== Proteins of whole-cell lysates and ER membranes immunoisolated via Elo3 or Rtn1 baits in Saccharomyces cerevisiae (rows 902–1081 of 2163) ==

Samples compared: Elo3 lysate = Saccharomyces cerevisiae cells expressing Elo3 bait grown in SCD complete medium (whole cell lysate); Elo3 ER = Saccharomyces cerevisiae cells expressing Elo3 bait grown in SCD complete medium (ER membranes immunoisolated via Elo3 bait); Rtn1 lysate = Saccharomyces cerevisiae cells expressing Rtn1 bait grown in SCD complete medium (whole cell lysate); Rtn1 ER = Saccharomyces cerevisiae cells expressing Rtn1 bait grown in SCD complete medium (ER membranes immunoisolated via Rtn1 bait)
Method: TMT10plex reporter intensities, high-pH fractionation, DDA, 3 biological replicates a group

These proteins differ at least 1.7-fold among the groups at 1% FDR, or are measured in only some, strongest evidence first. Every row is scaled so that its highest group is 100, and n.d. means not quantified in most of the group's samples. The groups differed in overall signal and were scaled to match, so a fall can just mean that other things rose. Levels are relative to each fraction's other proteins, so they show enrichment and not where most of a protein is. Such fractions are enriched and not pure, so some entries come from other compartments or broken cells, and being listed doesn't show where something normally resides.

gene name	protein id	protein	Elo3 lysate	Elo3 ER	Rtn1 lysate	Rtn1 ER
ILS1	P09436	Isoleucine--tRNA ligase, cytoplasmic	100	19	97	21
PMI40	P29952	Mannose-6-phosphate isomerase	100	17	91	23
ALR1	Q08269	Magnesium transporter ALR1	12	84	13	100
COQ8	P27697	Atypical kinase COQ8, mitochondrial	18	96	18	100
GDH1	P07262	NADP-specific glutamate dehydrogenase 1	100	13	92	17
UTP13	Q05946	U3 small nucleolar RNA-associated protein 13	96	23	100	22
YCR090C	P25654	UPF0587 protein YCR090C	100	23	99	18
SHY1	P53266	Cytochrome oxidase assembly protein SHY1	18	100	19	88
DUT1	P33317	Deoxyuridine 5'-triphosphate nucleotidohydrolase	100	15	98	18
ALD5	P40047	Aldehyde dehydrogenase 5, mitochondrial	100	16	98	21
UIP4	Q08926	ULP1-interacting protein 4	20	100	16	91
FAT1	P38225	Very long-chain fatty acid transport protein	20	90	20	100
AIM25	P47140	Altered inheritance rate of mitochondria protein 25	19	100	21	94
CDC31	P06704	Cell division control protein 31	100	22	93	19
TFG1	P41895	Transcription initiation factor IIF subunit alpha	98	22	100	23
FUR1	P18562	Uracil phosphoribosyltransferase	100	20	93	20
OMS1	Q06668	Methyltransferase OMS1, mitochondrial	20	100	20	95
LPD1	P09624	Dihydrolipoyl dehydrogenase, mitochondrial	100	18	96	19
AIP1	P46680	Actin-interacting protein 1	100	19	99	19
MTL1	P53214	Protein MTL1	17	93	14	100
DUS1	P53759	tRNA-dihydrouridine(16/17) synthase [NAD(P)(+)]	93	21	100	24
BNI5	P53890	Bud neck protein 5	98	23	100	22
RAP1	P11938	DNA-binding protein RAP1	100	23	96	20
OAC1	P32332	Mitochondrial oxaloacetate transport protein	19	99	18	100
CRN1	Q06440	Coronin-like protein	95	18	100	24
YNL058C	P53947	Vacuolar membrane protein YNL058C	17	91	19	100
RRM3	P38766	ATP-dependent DNA helicase RRM3	22	99	22	100
GAS3	Q03655	Probable 1,3-beta-glucanosyltransferase GAS3	15	100	16	89
CHS7	P38843	Chitin synthase export chaperone	22	100	18	85
MDH3	P32419	Malate dehydrogenase, peroxisomal	100	21	97	24
NSG1	P38837	Protein NSG1	15	100	14	97
APA1	P16550	Protein APA1	100	17	96	22
GRE2	Q12068	NADPH-dependent methylglyoxal reductase GRE2	100	22	97	22
NSR1	P27476	Nuclear localization sequence-binding protein	100	23	98	22
YBR287W	P38355	Uncharacterized transporter YBR287W	19	100	17	79
YCK2	P23292	Casein kinase I homolog 2	15	100	16	82
SGN1	P40561	RNA-binding protein SGN1	92	19	100	20
NOP15	P53927	Ribosome biogenesis protein 15	99	24	100	22
GLK1	P17709	Glucokinase-1	100	13	92	13
VPS21	P36017	Vacuolar protein sorting-associated protein 21	15	100	16	91
ADE12	P80210	Adenylosuccinate synthetase	100	18	99	19
SAM3	Q08986	S-adenosylmethionine permease SAM3	20	100	16	91
YSC83	P32792	UPF0744 protein YSC83	9	100	10	56
TAE1	P38340	Alpha N-terminal protein methyltransferase 1	100	9	94	17
NAB2	P32505	Nuclear polyadenylated RNA-binding protein NAB2	93	21	100	18
RHO1	P06780	GTP-binding protein RHO1	22	100	21	92
SKG6	P32900	Protein SKG6	18	68	18	100
DLD2	P46681	D-2-hydroxyglutarate--pyruvate transhydrogenase DLD2	100	21	98	26
SSE1	P32589	Heat shock protein homolog SSE1	100	16	93	17
FZO1	P38297	Mitofusin FZO1	23	97	23	100
YDR341C	Q05506	Arginine--tRNA ligase, cytoplasmic	100	25	100	19
MCR1	P36060	NADH-cytochrome b5 reductase 2	17	100	17	90
ATP2	P00830	ATP synthase subunit beta, mitochondrial	100	23	92	24
YHR020W	P38708	Putative proline--tRNA ligase YHR020W	100	21	96	22
GPA2	P10823	Guanine nucleotide-binding protein alpha-2 subunit	15	100	17	98
ECM33	P38248	Cell wall protein ECM33	17	100	15	91
GCD14	P46959	tRNA (adenine(58)-N(1))-methyltransferase catalytic subunit TRM61	94	20	100	22
YIL077C	P40508	PUP1 protein homolog	21	100	21	92
LSC1	P53598	Succinate--CoA ligase [ADP-forming] subunit alpha, mitochondrial	100	24	92	29
ARG8	P18544	Acetylornithine aminotransferase, mitochondrial	100	21	88	21
GEM1	P39722	Mitochondrial Rho GTPase 1	21	91	23	100
DPS1	P04802	Aspartate--tRNA ligase, cytoplasmic	100	21	100	25
UBP6	P43593	Ubiquitin carboxyl-terminal hydrolase 6	96	19	100	22
PEP12	P32854	Syntaxin PEP12	22	96	20	100
SAS10	Q12136	Something about silencing protein 10	98	33	100	20
AYR1	P40471	NADPH-dependent 1-acyldihydroxyacetone phosphate reductase	18	97	17	100
TYS1	P36421	Tyrosine--tRNA ligase, cytoplasmic	100	20	92	22
YLR179C	Q06252	Uncharacterized protein YLR179C	100	15	91	19
MAP1	Q01662	Methionine aminopeptidase 1	100	22	100	23
BUD14	P27637	Bud site selection protein 14	100	20	85	21
PNC1	P53184	Nicotinamidase	100	23	94	23
MDH2	P22133	Malate dehydrogenase, cytoplasmic	98	15	100	20
YKT6	P36015	Synaptobrevin homolog YKT6	19	91	20	100
GUK1	P15454	Guanylate kinase	100	13	93	19
RPC17	P47076	DNA-directed RNA polymerase III subunit RPC9	100	19	91	21
GLO2	Q05584	Hydroxyacylglutathione hydrolase, cytoplasmic isozyme	97	22	100	24
YPR148C	Q06523	Uncharacterized protein YPR148C	100	19	98	25
SUI1	P32911	Eukaryotic translation initiation factor eIF-1	95	14	100	22
MMT1	Q03218	Mitochondrial metal transporter 1	23	100	23	97
ALG14	P38242	UDP-N-acetylglucosamine transferase subunit ALG14	14	100	14	87
GBP2	P25555	Serine/arginine (SR)-type shuttling mRNA binding protein GBP2	100	29	100	26
PHB2	P50085	Prohibitin-2	24	100	23	90
INA22	P40576	Inner membrane assembly complex subunit 22	21	100	21	95
EAR1	Q03212	Protein EAR1	18	100	21	92
TUM1	Q08686	Thiosulfate sulfurtransferase TUM1	100	15	92	22
SCL1	P21243	Proteasome subunit alpha type-1	96	22	100	29
MRI1	Q06489	Methylthioribose-1-phosphate isomerase	100	24	97	19
GPA1	P08539	Guanine nucleotide-binding protein alpha-1 subunit	16	100	17	96
SCO2	P38072	Protein SCO2, mitochondrial	18	100	19	98
TAZ1	Q06510	Tafazzin	21	95	22	100
CDC21	P06785	Thymidylate synthase	100	18	98	16
TIM50	Q02776	Mitochondrial import inner membrane translocase subunit TIM50	22	100	23	94
GSH2	Q08220	Glutathione synthetase GSH2	100	14	99	13
YME2	P32843	Mitochondrial escape protein 2	25	100	23	94
KGD2	P19262	Dihydrolipoyllysine-residue succinyltransferase component of 2-oxoglutarate dehydrogenase complex, mitochondrial	100	20	100	25
HSP26	P15992	Heat shock protein 26	100	19	70	17
IAH1	P41734	Isoamyl acetate-hydrolyzing esterase	100	23	98	22
TAO3	P40468	Cell morphogenesis protein PAG1	21	91	24	100
LSM7	P53905	LSM complex subunit LSM7	95	23	100	25
YHI9	P38765	Uncharacterized isomerase YHI9	100	22	93	23
FYV8	P46949	Protein FYV8	100	24	94	31
PET8	P38921	Putative mitochondrial carrier protein PET8	17	100	17	85
RCR2	Q03446	Protein RCR2	17	100	19	94
SSE2	P32590	Heat shock protein homolog SSE2	100	17	92	20
YGL108C	P53139	Uncharacterized protein YGL108C	15	100	14	93
KRI1	P42846	Protein KRI1	98	22	100	32
ARG4	P04076	Argininosuccinate lyase	100	27	91	25
PMA2	P19657	Plasma membrane ATPase 2	12	100	12	80
MDG1	P53885	Signal transduction protein MDG1	100	23	100	24
TIF6	Q12522	Eukaryotic translation initiation factor 6	98	22	100	24
TAN1	P53072	tRNA acetyltransferase TAN1	100	23	100	24
MCY1	P53206	Putative mitochondrial cysteine synthase	22	100	21	97
VMA4	P22203	V-type proton ATPase subunit E	100	24	94	22
YNL247W	P53852	Cysteine--tRNA ligase	97	33	100	19
RRP43	P25359	Exosome complex component RRP43	95	22	100	25
ATP15	P21306	ATP synthase subunit epsilon, mitochondrial	92	22	100	21
MRPS18	P42847	Small ribosomal subunit protein uS11m	100	22	99	24
HXT2	P23585	High-affinity glucose transporter HXT2	21	92	22	100
PAB1	P04147	Polyadenylate-binding protein, cytoplasmic and nuclear	100	16	89	19
COQ5	P49017	2-methoxy-6-polyprenyl-1,4-benzoquinol methylase, mitochondrial	100	17	99	20
DIS3	Q08162	Exosome complex exonuclease DIS3	100	22	99	29
RRP1	P35178	Ribosomal RNA-processing protein 1	100	24	100	27
NDE1	P40215	External NADH-ubiquinone oxidoreductase 1, mitochondrial	25	100	25	97
GLY1	P37303	Low specificity L-threonine aldolase	99	23	100	30
YLH47	Q06493	LETM1 domain-containing protein YLH47, mitochondrial	24	99	24	100
RPN9	Q04062	26S proteasome regulatory subunit RPN9	100	20	95	19
BOS1	P25385	Protein transport protein BOS1	23	86	22	100
PUP2	P32379	Proteasome subunit alpha type-5	100	23	96	24
TMA17	Q12513	Translation machinery-associated protein 17	100	29	86	22
NOP2	P40991	25S rRNA (cytosine(2870)-C(5))-methyltransferase	93	26	100	28
DSD1	P53095	D-serine dehydratase	100	29	95	23
CPR3	P25719	Peptidyl-prolyl cis-trans isomerase C, mitochondrial	100	13	89	21
MGR1	P25573	Mitochondrial inner membrane i-AAA protease supercomplex subunit MGR1	25	96	27	100
ADE13	Q05911	Adenylosuccinate lyase	100	26	93	25
YNK1	P36010	Nucleoside diphosphate kinase	100	22	88	22
YTA12	P40341	Mitochondrial inner membrane m-AAA protease component YTA12	27	90	27	100
HSP31	Q04432	Glutathione-independent glyoxalase HSP31	100	19	97	22
YJL068C	P40363	S-formylglutathione hydrolase	100	17	92	18
AIM24	P47127	Altered inheritance of mitochondria protein 24, mitochondrial	24	100	23	96
RPL5	P26321	Large ribosomal subunit protein uL18	100	11	95	14
LYS2	P07702	L-2-aminoadipate reductase	100	23	95	22
YCR102C	P25608	Uncharacterized protein YCR102C	88	18	100	27
BUD13	P46947	Pre-mRNA-splicing factor CWC26	92	24	100	22
GVP36	P40531	Protein GVP36	100	11	98	14
RPS27A	P35997	Small ribosomal subunit protein eS27A	100	18	88	17
HIS1	P00498	ATP phosphoribosyltransferase	100	19	86	24
APE2	P32454	Aminopeptidase 2, mitochondrial	99	25	100	28
RPB8	P20436	DNA-directed RNA polymerases I, II, and III subunit RPABC3	100	16	93	16
CIR1	P42940	Probable electron transfer flavoprotein subunit beta	100	25	93	22
YKL133C	P36066	Protein MRG3-like	20	100	21	93
CYC2	P38909	Cytochrome c mitochondrial import factor CYC2	22	100	21	86
MIC26	P50087	MICOS subunit MIC26	26	93	24	100
CIC1	P38779	Proteasome-interacting protein CIC1	97	20	100	24
CKS1	P20486	Cyclin-dependent kinases regulatory subunit	100	22	100	26
YME1	P32795	Mitochondrial inner membrane i-AAA protease supercomplex subunit YME1	26	100	27	100
MIC12	P38341	MICOS complex subunit MIC12	24	100	22	88
BBP1	Q12365	Spindle pole component BBP1	25	100	23	62
DRE2	P36152	Fe-S cluster assembly protein DRE2	100	20	99	21
CDC42	P19073	Cell division control protein 42	23	100	23	97
SLK19	Q08581	Kinetochore protein SLK19	100	21	96	21
MUD2	P36084	Splicing factor MUD2	99	18	100	21
HIS6	P40545	1-(5-phosphoribosyl)-5-[(5-phosphoribosylamino)methylideneamino] imidazole-4-carboxamide isomerase	100	18	92	19
FMP32	P43557	Protein FMP32, mitochondrial	27	100	25	96
SAM50	P53969	Sorting assembly machinery 50 kDa subunit	25	100	25	89
ENT2	Q05785	Epsin-2	100	25	97	29
ASP1	P38986	L-asparaginase 1	100	19	99	23
CTT1	P06115	Catalase T	100	16	94	22
COX5B	P00425	Cytochrome c oxidase subunit 5B, mitochondrial	20	100	20	80
RPL32	P38061	Large ribosomal subunit protein eL32	98	16	100	34
ULP1	Q02724	Ubiquitin-like-specific protease 1	26	100	27	83
PXR1	P53335	Protein PXR1	21	70	25	100
PCM1	P38628	Phosphoacetylglucosamine mutase	100	22	98	25
RPN11	P43588	Ubiquitin carboxyl-terminal hydrolase RPN11	100	25	96	27
HAT2	P39984	Histone acetyltransferase type B subunit 2	99	23	100	24
LSM5	P40089	LSM complex subunit LSM5	100	38	92	13
YEA6	P39953	Mitochondrial nicotinamide adenine dinucleotide transporter 2	13	92	15	100
DLD3	P39976	D-2-hydroxyglutarate--pyruvate transhydrogenase DLD3	100	27	95	33
PYC1	P11154	Pyruvate carboxylase 1	100	25	92	27
MIC60	P36112	MICOS complex subunit MIC60	25	92	25	100
SKG1	P36169	Suppressor of lethality of KEX2 GAS1 double null mutant protein 1	21	100	21	86